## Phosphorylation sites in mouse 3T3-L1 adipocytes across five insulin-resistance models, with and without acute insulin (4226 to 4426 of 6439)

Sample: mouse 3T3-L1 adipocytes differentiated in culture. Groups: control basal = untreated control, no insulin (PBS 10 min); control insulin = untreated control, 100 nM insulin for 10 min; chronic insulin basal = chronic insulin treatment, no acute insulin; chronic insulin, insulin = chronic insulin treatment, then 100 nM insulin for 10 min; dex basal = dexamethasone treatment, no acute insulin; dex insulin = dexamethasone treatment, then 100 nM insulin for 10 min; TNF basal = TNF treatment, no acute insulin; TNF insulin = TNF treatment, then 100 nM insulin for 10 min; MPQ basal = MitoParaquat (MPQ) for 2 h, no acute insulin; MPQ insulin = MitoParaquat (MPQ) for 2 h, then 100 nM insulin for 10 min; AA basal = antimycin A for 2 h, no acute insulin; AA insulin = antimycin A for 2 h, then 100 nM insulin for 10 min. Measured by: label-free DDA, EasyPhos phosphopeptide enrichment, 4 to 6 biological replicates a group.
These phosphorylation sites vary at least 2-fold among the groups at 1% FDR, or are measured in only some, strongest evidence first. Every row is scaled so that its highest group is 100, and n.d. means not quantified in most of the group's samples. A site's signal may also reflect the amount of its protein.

gene,site,protein id,name,control basal,control insulin,chronic insulin basal,"chronic insulin, insulin",dex basal,dex insulin,TNF basal,TNF insulin,MPQ basal,MPQ insulin,AA basal,AA insulin
C2cd2l,S662,Q80X80,Phospholipid transfer protein C2CD2L,71,62,56,57,100,90,47,41,69,64,57,59
Chmp1a,S182,Q921W0,Charged multivesicular body protein 1a,55,46,73,71,88,74,89,75,59,59,100,99
Ccdc6,S233,D3YZP9,Coiled-coil domain-containing protein 6,61,69,51,38,98,87,100,90,64,78,92,62
Huwe1,S2595,Q7TMY8,E3 ubiquitin-protein ligase HUWE1,48,43,20,15,100,86,61,n.d.,56,n.d.,68,51
Nipbl,S2678,Q6KCD5,Nipped-B-like protein,72,28,31,20,n.d.,44,40,42,59,37,100,97
Sipa1l1,S1384,Q8C0T5,Signal-induced proliferation-associated 1-like protein 1,78,78,100,94,46,44,80,76,67,73,66,64
Ythdf2,S39,Q91YT7,YTH domain-containing family protein 2,n.d.,72,39,43,27,100,54,75,23,68,n.d.,43
Fam117b,T104,Q3U3E2,Protein FAM117B,n.d.,n.d.,75,100,52,59,30,30,n.d.,44,29,n.d.
Apbb2,S409,Q9DBR4,Amyloid beta precursor protein binding family B member 2,54,50,52,32,95,75,75,100,56,41,60,41
Clock,S845,O08785,Circadian locomoter output cycles protein kaput,n.d.,42,n.d.,n.d.,n.d.,100,n.d.,n.d.,n.d.,36,n.d.,18
Farp1,S874,F8VPU2,"FERM, ARHGEF and pleckstrin domain-containing protein 1",37,68,25,49,23,34,21,100,n.d.,57,31,61
Bnip2,S114,O54940,BCL2/adenovirus E1B 19 kDa protein-interacting protein 2,100,88,86,42,93,72,75,70,96,85,76,75
Ccnd3,S264,P30282,G1/S-specific cyclin-D3,75,54,59,41,77,69,49,42,72,57,100,83
Lrrfip2,T114,Q91WK0,Leucine-rich repeat flightless-interacting protein 2,57,43,79,100,52,43,76,55,64,59,59,45
Bin1,S304,O08539,Myc box-dependent-interacting protein 1,63,53,69,72,46,39,100,89,68,62,74,62
Trappc10,S710,Q3TLI0,Trafficking protein particle complex subunit 10,31,n.d.,35,n.d.,51,60,20,n.d.,n.d.,n.d.,85,100
Pip4p2,S10,Q9CZX7,"Type 2 phosphatidylinositol 4,5-bisphosphate 4-phosphatase",100,n.d.,39,59,15,n.d.,n.d.,21,42,62,n.d.,34
Hsdl2,S287,Q2TPA8,Hydroxysteroid dehydrogenase-like protein 2,92,73,100,89,61,75,17,57,82,71,87,76
Optn,S556,Q8K3K8,Optineurin,57,44,37,42,62,33,100,69,71,53,79,51
Sipa1l1,S1564,Q8C0T5,Signal-induced proliferation-associated 1-like protein 1,66,56,89,85,36,30,59,54,67,100,60,55
Snap23,S23,O09044,Synaptosomal-associated protein 23,n.d.,n.d.,n.d.,13,n.d.,n.d.,n.d.,54,n.d.,12,100,39
Fnbp1l,T496,Q8K012,Formin-binding protein 1-like,30,35,65,29,51,41,100,74,28,51,24,40
Trpm7,S1502,Q923J1,Transient receptor potential cation channel subfamily M member 7,79,96,38,28,90,100,44,62,74,83,62,81
Erbin,S854,Q80TH2,Erbin,45,37,55,64,31,38,95,100,23,32,21,25
Atxn2l,S389,Q7TQH0,Ataxin-2-like protein,20,51,50,100,n.d.,37,31,42,18,42,26,24
Slc25a1,S157,Q8JZU2,"Tricarboxylate transport protein, mitochondrial",100,82,57,34,81,87,53,50,89,75,87,90
Fat1,S4533,A0A1L1SQU7,FAT atypical cadherin 1,13,n.d.,43,n.d.,n.d.,n.d.,100,25,32,23,48,30
Hspa8,S541,P63017,Heat shock cognate 71 kDa protein,n.d.,100,19,27,20,n.d.,n.d.,13,55,61,26,9
Fyn,S21,P39688,Tyrosine-protein kinase Fyn,82,61,94,100,39,31,53,65,71,71,74,72
Nelfa,S233,Q8BG30,Negative elongation factor A,56,85,30,62,51,100,54,68,53,84,35,20
Ncoa7,S212,Q6DFV7,Nuclear receptor coactivator 7,12,42,n.d.,n.d.,8,37,11,100,10,44,19,6
Bad,S170,Q61337,Bcl2-associated agonist of cell death,16,23,39,35,77,70,23,24,30,40,27,100
Aff1,S183,O88573,AF4/FMR2 family member 1,57,n.d.,63,57,91,59,100,72,61,38,60,42
Rasa3,T203,Q60790,Ras GTPase-activating protein 3,n.d.,100,n.d.,57,n.d.,n.d.,n.d.,94,n.d.,72,n.d.,44
Pts,S27,Q9R1Z7,6-pyruvoyl tetrahydrobiopterin synthase,76,69,93,100,58,48,67,53,85,84,85,79
Camsap2,S439,Q8C1B1,Calmodulin-regulated spectrin-associated protein 2,78,72,47,42,76,69,50,62,60,60,94,100
Mast2,S1194,Q60592,Microtubule-associated serine/threonine-protein kinase 2,73,62,100,68,69,47,64,52,58,45,30,37
Ralgapb,T379,Q8BQZ4,Ral GTPase-activating protein subunit beta,100,45,57,54,60,42,57,47,87,41,71,51
Mdc1,T1056,Q5PSV9,Mediator of DNA damage checkpoint protein 1,48,31,49,34,100,60,74,53,52,33,51,38
Scarf2,S640,P59222,Scavenger receptor class F member 2,76,69,62,53,55,38,100,87,77,63,59,78
Ankrd17,S2041,Q99NH0,Ankyrin repeat domain-containing protein 17,47,71,47,76,78,100,53,65,49,82,58,74
Lrch4,S19,Q921G6,Leucine-rich repeat and calponin homology domain-containing protein 4,n.d.,26,n.d.,44,n.d.,9,33,n.d.,100,44,39,8
Dync1i2,S86,O88487,Cytoplasmic dynein 1 intermediate chain 2,n.d.,73,n.d.,n.d.,n.d.,79,n.d.,100,n.d.,68,28,48
Grhl1,T100,Q921D9,Grainyhead-like protein 1 homolog,25,n.d.,20,n.d.,100,56,41,33,n.d.,16,n.d.,n.d.
Rps6ka5,S862,Q8C050,Ribosomal protein S6 kinase alpha-5,100,90,80,77,47,41,80,79,98,75,61,61
Ccdc102a,S26,Q3TMW1,Coiled-coil domain-containing protein 102A,52,74,51,63,32,53,47,65,62,100,58,66
Gsk3a,Y279,Q2NL51,Glycogen synthase kinase-3 alpha,100,84,76,60,56,55,37,43,87,74,85,84
Osbpl11,S183,Q8CI95,Oxysterol-binding protein-related protein 11,100,20,85,n.d.,n.d.,n.d.,21,26,45,21,n.d.,n.d.
Rai1,S687,Q61818,Retinoic acid-induced protein 1,87,95,53,45,73,76,70,67,86,87,87,100
Nfx1,S51,B1AY10,Transcriptional repressor NF-X1,74,97,39,62,65,94,63,64,79,100,74,77
Trmt10a,S324,Q8C1Z8,tRNA methyltransferase 10 homolog A,62,56,83,71,70,64,100,78,56,56,60,43
Irf2bpl,T612,Q8K3X4,Probable E3 ubiquitin-protein ligase IRF2BPL,43,43,95,58,83,100,25,44,37,33,45,26
Irs1,T306,P35569,Insulin receptor substrate 1,19,51,n.d.,100,11,27,n.d.,45,11,96,n.d.,57
Nfia,T378,Q02780,Nuclear factor 1 A-type,67,100,73,52,49,n.d.,23,25,66,79,51,58
Acin1,S208,Q9JIX8,Apoptotic chromatin condensation inducer in the nucleus,46,74,47,50,54,88,46,73,47,100,60,71
Sh3bp4,S42,Q921I6,SH3 domain-binding protein 4,53,65,n.d.,n.d.,17,100,50,74,35,65,37,42
Myo9b,S1220,Q9QY06,Unconventional myosin-IXb,n.d.,n.d.,32,63,n.d.,58,40,100,57,87,20,78
Bod1l,S240,E9Q6J5,Biorientation of chromosomes in cell division protein 1-like 1,67,40,100,45,94,43,62,53,75,36,39,32
Esyt1,S10,Q3U7R1,Extended synaptotagmin-1,63,79,51,25,74,100,29,68,74,78,46,81
Slc2a13,S629 and/or S634,Q3UHK1,Proton myo-inositol cotransporter,100,90,75,63,50,52,48,58,95,83,85,85
Synpo,T769,Q8CC35,Synaptopodin,53,35,n.d.,45,n.d.,n.d.,100,91,52,23,69,47
Irs1,S761,P35569,Insulin receptor substrate 1,79,26,n.d.,n.d.,63,n.d.,60,21,90,35,100,32
Tmpo,S155,Q61033,"Lamina-associated polypeptide 2, isoforms alpha/zeta",29,29,40,18,100,61,49,21,41,40,44,27
Rybp,T186,Q8CCI5,RING1 and YY1-binding protein,n.d.,100,n.d.,n.d.,17,69,28,n.d.,n.d.,n.d.,27,86
Niban2,S685,Q8R1F1,Protein Niban 2,25,30,20,40,88,100,28,25,28,21,24,29
Cep250,T2304,Q60952,Centrosome-associated protein CEP250,98,78,30,53,63,17,n.d.,74,100,96,85,82
Bad,S112,Q61337,Bcl2-associated agonist of cell death,29,74,29,40,37,100,25,68,27,93,23,58
Abraxas2,S280,Q3TCJ1,BRISC complex subunit Abraxas 2,26,65,25,34,34,100,35,53,34,97,40,77
Trpm7,S1300,Q923J1,Transient receptor potential cation channel subfamily M member 7,100,67,36,36,60,64,40,48,76,60,50,51
Npm1,S225,Q61937,Nucleophosmin,52,36,45,46,44,36,100,88,56,54,41,35
Tns2,S648,Q8CGB6,Tensin-2,81,66,33,36,100,88,55,68,65,49,63,68
Cep55,S428,Q8BT07,Centrosomal protein of 55 kDa,n.d.,51,n.d.,22,n.d.,43,100,90,n.d.,80,n.d.,33
Srrm1,S797,Q52KI8,Serine/arginine repetitive matrix protein 1,86,58,60,41,100,71,48,30,92,61,86,91
Pdzd2,S2515,E9Q1M1,PDZ domain-containing protein 2,n.d.,n.d.,n.d.,30,18,89,n.d.,100,51,n.d.,46,89
Irs1,S612,P35569,Insulin receptor substrate 1,n.d.,85,n.d.,n.d.,n.d.,39,n.d.,52,n.d.,100,n.d.,48
Unk,S380,Q8BL48,RING finger protein unkempt homolog,27,51,29,39,n.d.,33,16,n.d.,n.d.,100,n.d.,57
Josd1,S15,Q9DBJ6,Josephin-1,n.d.,n.d.,n.d.,n.d.,100,84,31,n.d.,n.d.,n.d.,n.d.,n.d.
Afap1l2,S589,Q5DTU0,Actin filament-associated protein 1-like 2,56,60,65,72,24,28,100,80,63,60,61,66
Cep170b,S478,Q80U49,Centrosomal protein of 170 kDa protein B,65,44,57,70,58,69,100,68,78,55,59,36
Dmtn,S156,Q9WV69,Dematin,n.d.,79,n.d.,47,n.d.,n.d.,21,43,38,100,30,68
Safb,S24,D3YXK2,Scaffold attachment factor B1,48,38,32,39,100,99,47,41,50,50,65,58
Fasn,S1577,P19096,Fatty acid synthase,98,94,72,100,43,38,25,28,81,83,71,100
Sav1,S137,Q8VEB2,Protein salvador homolog 1,20,39,n.d.,n.d.,100,89,n.d.,43,n.d.,n.d.,33,n.d.
Srrm1,S843,Q52KI8,Serine/arginine repetitive matrix protein 1,82,65,61,41,100,81,37,30,87,70,91,99
Tle3,T319,Q08122,Transducin-like enhancer protein 3,74,70,100,98,69,66,60,55,63,59,50,46
Leo1,S247 and/or S255,Q5XJE5,RNA polymerase-associated protein LEO1,49,41,39,36,99,75,70,68,72,63,100,67
Sbno1,S687,Q689Z5,Protein strawberry notch homolog 1,76,100,n.d.,10,16,20,31,15,14,68,16,n.d.
Pabir1,S273,Q9DB52,P2R1A-PPP2R2A-interacting phosphatase regulator 1,55,83,44,59,38,61,45,63,50,100,35,45
Hcfc1,S1516,Q61191,Host cell factor 1,61,100,63,78,67,93,67,76,50,86,51,67
Pitpnm1,S600,O35954,Membrane-associated phosphatidylinositol transfer protein 1,81,100,42,27,44,66,54,87,65,82,46,83
Ceacam2,S468,Q925P2,Cell adhesion molecule CEACAM2,n.d.,n.d.,6,n.d.,100,41,n.d.,n.d.,n.d.,9,38,41
Tob1,T204,Q61471,Protein Tob1,48,45,66,100,28,30,31,39,41,45,41,26
Snrk,T521,Q8VDU5,SNF-related serine/threonine-protein kinase,42,34,96,64,100,72,37,31,52,42,57,61
Tjp2,S263 and/or S265 and/or S267,Q9Z0U1,Tight junction protein 2,79,75,100,91,50,46,96,79,75,71,74,67
Srrm2,S333,Q8BTI8,Serine/arginine repetitive matrix protein 2,70,52,48,35,100,75,59,37,65,56,69,71
Mlf2,S237,Q99KX1,Myeloid leukemia factor 2,52,69,97,100,49,51,61,54,82,81,80,75
Nfia,S356,Q02780,Nuclear factor 1 A-type,52,96,30,28,44,100,44,n.d.,34,84,30,49
Cic,S1338,Q924A2,Protein capicua homolog,28,98,45,100,22,63,42,58,16,90,25,62
Srpk1,S309,O70551,SRSF protein kinase 1,77,78,100,82,33,33,47,48,79,57,75,67
Ndc1,S473,Q8VCB1,Nucleoporin NDC1,100,44,49,54,22,27,37,37,80,48,64,33
Zc3hav1,S324,Q3UPF5,Zinc finger CCCH-type antiviral protein 1,49,52,39,45,31,38,85,100,41,48,40,44
Dip2b,T70,Q3UH60,Disco-interacting protein 2 homolog B,94,83,88,90,44,36,n.d.,45,81,67,100,95
Rere,S1258,Q80TZ9,Arginine-glutamic acid dipeptide repeats protein,34,77,42,52,30,64,41,77,47,100,41,62
Specc1,S914,Q5SXY1,Cytospin-B,54,34,76,49,80,40,100,56,65,23,71,41
Npat,S1249,Q8BMA5,Protein NPAT,61,60,94,100,75,70,92,82,68,64,58,49
Arhgef2,S174,Q60875,Rho guanine nucleotide exchange factor 2,97,78,59,50,25,29,82,100,86,73,88,86
Cpeb3,S197,Q7TN99,Cytoplasmic polyadenylation element-binding protein 3,79,100,63,45,91,86,47,48,63,82,56,70
Gripap1,S669,Q8VD04,GRIP1-associated protein 1,42,38,100,53,85,38,96,33,84,43,62,17
Trappc9,S953,Q3U0M1,Trafficking protein particle complex subunit 9,70,100,44,37,58,87,58,77,49,84,65,87
Ppp1r9a,S841,H3BJD6,Neurabin-1,77,72,57,36,59,23,81,73,100,57,94,74
Dab2,T671,P98078,Disabled homolog 2,53,34,34,n.d.,59,12,75,100,25,32,34,48
Unk,S378,Q8BL48,RING finger protein unkempt homolog,24,100,26,37,34,n.d.,15,61,34,77,n.d.,51
Farp1,S373,F8VPU2,"FERM, ARHGEF and pleckstrin domain-containing protein 1",80,77,32,28,93,100,73,99,74,66,77,78
Dag1,S811,Q62165,Dystroglycan 1,n.d.,n.d.,n.d.,n.d.,n.d.,33,n.d.,n.d.,n.d.,n.d.,100,88
Rbl2,S946,Q64700,Retinoblastoma-like protein 2,39,59,51,16,52,100,25,51,26,32,36,68
Sh3gl1,S288,Q62419,Endophilin-A2,42,32,46,40,95,67,100,65,54,44,65,43
Trarg1,S45,Q8C838,Trafficking regulator of GLUT4 1,41,42,34,71,22,18,16,40,73,68,82,100
Srpk2,S8,O54781,SRSF protein kinase 2,n.d.,n.d.,n.d.,100,n.d.,n.d.,26,n.d.,n.d.,n.d.,n.d.,n.d.
Phactr4,T134,Q501J7,Phosphatase and actin regulator 4,22,22,79,100,49,87,37,46,n.d.,19,35,39
Itpr1,S1588,P11881,"Inositol 1,4,5-trisphosphate-gated calcium channel ITPR1",99,70,57,35,91,67,61,60,100,58,51,51
Mdc1,T782,Q5PSV9,Mediator of DNA damage checkpoint protein 1,46,40,42,34,57,45,100,82,50,45,50,51
Pttg1,S162,Q9CQJ7,Securin,32,n.d.,n.d.,n.d.,n.d.,n.d.,97,100,40,26,18,24
Znf394,S130,Q9Z1D9,Zinc finger protein 394,55,55,43,55,100,100,64,56,63,65,60,58
Map3k3,S250,Q61084,Mitogen-activated protein kinase kinase kinase 3,55,50,43,38,100,79,55,47,50,43,64,57
Atxn2,S400,O70305,Ataxin-2,47,37,62,68,58,52,42,39,40,35,96,100
Tnks1bp1,S763,P58871,182 kDa tankyrase-1-binding protein,60,80,81,100,46,62,96,99,61,95,62,74
Ulk1,T659,O70405,Serine/threonine-protein kinase ULK1,69,67,41,48,89,80,38,53,62,68,98,100
Pgrmc1,S54,O55022,Membrane-associated progesterone receptor component 1,55,42,91,100,94,65,63,58,63,57,61,58
Rps6kc1,S850,Q8BLK9,Ribosomal protein S6 kinase delta-1,59,50,39,32,100,69,75,62,52,59,71,48
Txnrd3,S16,Q99MD6,Thioredoxin reductase 3,100,99,95,100,51,42,83,96,97,90,92,97
Sh3bp5l,S49,Q99LH9,SH3 domain-binding protein 5-like,50,30,85,100,76,57,44,28,60,53,56,51
Reep3,T200,Q99KK1,Receptor expression-enhancing protein 3,100,93,73,79,34,54,51,50,79,77,59,53
Ttf2,S119,Q5NC05,Transcription termination factor 2,35,68,48,45,48,21,100,81,n.d.,27,16,n.d.
Basp1,S172,Q91XV3,Brain acid soluble protein 1,31,37,73,56,41,22,100,68,47,37,50,32
Myo1c,S1041,Q9WTI7,Unconventional myosin-Ic,100,69,38,35,89,91,41,44,78,65,65,62
Atg2b,S885,Q80XK6,Autophagy-related protein 2 homolog B,n.d.,66,n.d.,59,18,62,n.d.,58,16,100,n.d.,59
Nup107,S11,Q8BH74,Nuclear pore complex protein Nup107,63,71,40,50,66,100,39,48,53,77,41,57
Farp1,S875,F8VPU2,"FERM, ARHGEF and pleckstrin domain-containing protein 1",37,83,19,42,25,52,24,100,36,49,18,74
Mia2,S1185,Q91ZV0,Melanoma inhibitory activity protein 2,43,41,62,53,100,74,57,47,56,48,61,45
Ppp2r5b,S20,Q6PD28,Serine/threonine-protein phosphatase 2A 56 kDa regulatory subunit beta isoform,n.d.,100,n.d.,n.d.,n.d.,49,n.d.,30,n.d.,63,n.d.,23
Pdzd8,S960,B9EJ80,PDZ domain-containing protein 8,97,43,79,67,55,n.d.,100,62,95,31,57,n.d.
Afdn,S216,Q9QZQ1,Afadin,44,63,36,29,44,77,21,57,34,50,61,100
Ahnak,S4740,E9Q616,AHNAK nucleoprotein,57,81,57,96,46,72,76,100,52,91,62,72
Nfix,S361,P70257,Nuclear factor 1 X-type,100,99,57,48,68,69,62,63,92,96,81,84
Usp24,S85,B1AY13,Ubiquitin carboxyl-terminal hydrolase 24,n.d.,100,n.d.,36,41,n.d.,n.d.,57,n.d.,86,n.d.,67
Son,S1723,Q9QX47,Protein SON,70,51,49,40,100,84,57,41,62,56,55,51
Npm1,S241,Q61937,Nucleophosmin,52,44,62,65,65,55,100,86,56,58,59,53
Zc3hc1,S408,Q80YV2,Zinc finger C3HC-type protein 1,16,100,33,34,69,99,30,26,16,51,28,33
Bcl9l,S979,Q67FY2,B-cell CLL/lymphoma 9-like protein,14,22,39,32,8,100,19,27,24,n.d.,24,52
Git1,S601 and/or S605,Q68FF6,ARF GTPase-activating protein GIT1,60,100,77,74,47,76,80,94,53,84,44,57
Timm8a1,S96,Q9WVA2,Mitochondrial import inner membrane translocase subunit Tim8 A,100,65,68,27,49,57,73,94,99,95,74,36
Srrm2,S250,Q8BTI8,Serine/arginine repetitive matrix protein 2,58,36,32,22,100,69,30,22,36,39,62,58
Synrg,S804,Q5SV85,Synergin gamma,82,53,90,92,86,72,100,67,81,65,69,49
Tex2,S803,Q6ZPJ0,Testis-expressed protein 2,49,20,100,72,18,21,23,29,25,65,24,95
Clasp1,S1220,Q80TV8,CLIP-associating protein 1,64,73,54,51,38,49,83,100,56,57,49,55
Twf1,S143,Q91YR1,Twinfilin-1,42,100,26,22,24,49,35,56,31,64,39,61
Acss2,S267,Q9QXG4,"Acetyl-coenzyme A synthetase, cytoplasmic",100,84,55,64,55,27,38,39,64,70,69,74
Tmcc1,S378,Q69ZZ6,Transmembrane and coiled-coil domains protein 1,49,43,58,47,100,79,54,42,63,56,63,60
Nolc1,T594,E9Q5C9,Nucleolar and coiled-body phosphoprotein 1,47,36,71,61,100,75,61,51,57,49,70,62
Vim,Y53,P20152,Vimentin,66,52,70,70,42,23,100,91,69,59,69,40
Basp1,S131,Q91XV3,Brain acid soluble protein 1,20,28,58,50,69,26,100,61,72,43,60,35
Bin1,S296,O08539,Myc box-dependent-interacting protein 1,37,40,71,69,18,17,100,66,57,46,63,45
Thra,S12,P63058,Thyroid hormone receptor alpha,52,72,n.d.,35,100,92,45,44,69,59,63,79
G3bp1,T268,P97855,Ras GTPase-activating protein-binding protein 1,35,46,74,64,47,40,100,78,54,53,30,22
Hivep2,S792,Q3UHF7,Transcription factor HIVEP2,58,60,31,59,25,20,100,68,41,37,45,37
Slc27a1,T472,Q60714,Long-chain fatty acid transport protein 1,100,78,43,32,28,20,53,49,48,82,88,91
Foxc2,S214,Q61850,Forkhead box protein C2,49,n.d.,100,37,88,n.d.,60,n.d.,51,n.d.,43,n.d.
Gm15128,S384,A2ADW8,Predicted gene 15128,60,62,100,93,54,28,84,83,66,71,70,66
Fat1,S4530,A0A1L1SQU7,FAT atypical cadherin 1,88,71,75,81,16,19,62,96,83,79,100,99
Eva1b,T149,Q8K2Y3,Protein eva-1 homolog B,49,45,39,59,77,85,100,76,62,57,69,38
Frmd8,S409,Q3UFK8,FERM domain-containing protein 8,57,60,72,65,64,47,100,88,52,44,49,43
Eif4b,S445,Q8BGD9,Eukaryotic translation initiation factor 4B,52,50,73,81,100,84,89,78,61,67,61,56
Nf1,S2517,Q04690,Neurofibromin,100,84,56,74,35,28,52,58,86,58,78,55
Brd4,S1153,Q9ESU6,Bromodomain-containing protein 4,54,63,58,72,82,100,62,62,60,83,48,53
Znf768,S86,Q8R0T2,Zinc finger protein 768,61,62,50,49,86,100,52,52,78,82,74,72
Chd1,S1690,P40201,Chromodomain-helicase-DNA-binding protein 1,71,60,53,53,100,93,67,65,58,48,49,54
Sash1,S1011,P59808,SAM and SH3 domain-containing protein 1,33,37,43,23,55,45,100,64,23,34,47,29
Hnrnpm,S452,Q9D0E1,Heterogeneous nuclear ribonucleoprotein M,62,77,100,70,50,52,61,59,43,49,27,32
Mettl26,S149,Q9DCS2,Methyltransferase-like 26,50,50,58,48,100,94,51,51,49,43,44,43
Calm1/Calm2/Calm3,S102,P0DP26,Calmodulin-1,34,34,30,30,100,79,47,22,27,54,82,84
Als2,S477,Q920R0,Alsin,100,79,57,44,40,35,56,57,92,66,53,41
Als2,S1329,Q920R0,Alsin,100,71,75,51,18,22,42,52,71,45,60,56
Btf3,S199,Q64152,Transcription factor BTF3,42,37,44,54,100,69,70,62,53,48,66,47
Ncor1,S1552,Q60974,Nuclear receptor corepressor 1,48,35,n.d.,31,100,69,51,19,56,43,25,n.d.
Polr1f,S306,Q78WZ7,DNA-directed RNA polymerase I subunit RPA43,42,41,66,57,88,100,79,77,n.d.,25,34,24
Srrm2,S349 and/or S351,Q8BTI8,Serine/arginine repetitive matrix protein 2,67,58,50,38,100,79,54,41,64,58,67,79
Lgals1,S30,P16045,Galectin-1,59,36,38,35,100,66,83,80,55,55,76,47
Arfgef1,S1563,G3X9K3,Brefeldin A-inhibited guanine nucleotide-exchange protein 1,100,51,40,23,85,76,56,40,94,54,86,58
Bet1,S50,O35623,BET1 homolog,82,66,100,95,97,95,73,71,83,67,48,41
Fbxo42,S429,Q6PDJ6,F-box only protein 42,95,76,100,93,46,43,70,70,85,62,60,50
Atp2b1,S1182,G5E829,Plasma membrane calcium-transporting ATPase 1,82,89,61,59,43,51,83,100,88,93,79,88
Npm1,Y67,Q61937,Nucleophosmin,61,48,88,100,69,61,61,58,67,68,70,61
Syne2,S4184,Q6ZWQ0,Nesprin-2,46,96,20,34,n.d.,70,n.d.,48,47,100,37,57
Atp2b1,S1178,G5E829,Plasma membrane calcium-transporting ATPase 1,85,86,61,59,43,50,86,100,91,90,84,88
Pml,T535,Q60953,Protein PML,25,37,88,76,74,73,100,84,79,58,46,65
Phf3,T674,B2RQG2,PHD finger protein 3,33,n.d.,n.d.,100,61,n.d.,21,n.d.,46,n.d.,64,n.d.
Srsf6,S299,Q3TWW8,Serine/arginine-rich splicing factor 6,52,83,76,89,78,100,73,77,36,70,57,56
Ahnak,S5623,E9Q616,AHNAK nucleoprotein,73,55,100,92,56,36,97,68,87,66,92,73
Rpap3,S429,Q9D706,RNA polymerase II-associated protein 3,83,83,100,97,49,49,74,72,80,74,86,85
Cdk16,S119,Q04735,Cyclin-dependent kinase 16,92,90,73,78,95,100,90,93,75,80,46,60
Thumpd1,S119,Q99J36,THUMP domain-containing protein 1,32,71,27,n.d.,40,100,42,38,35,65,42,31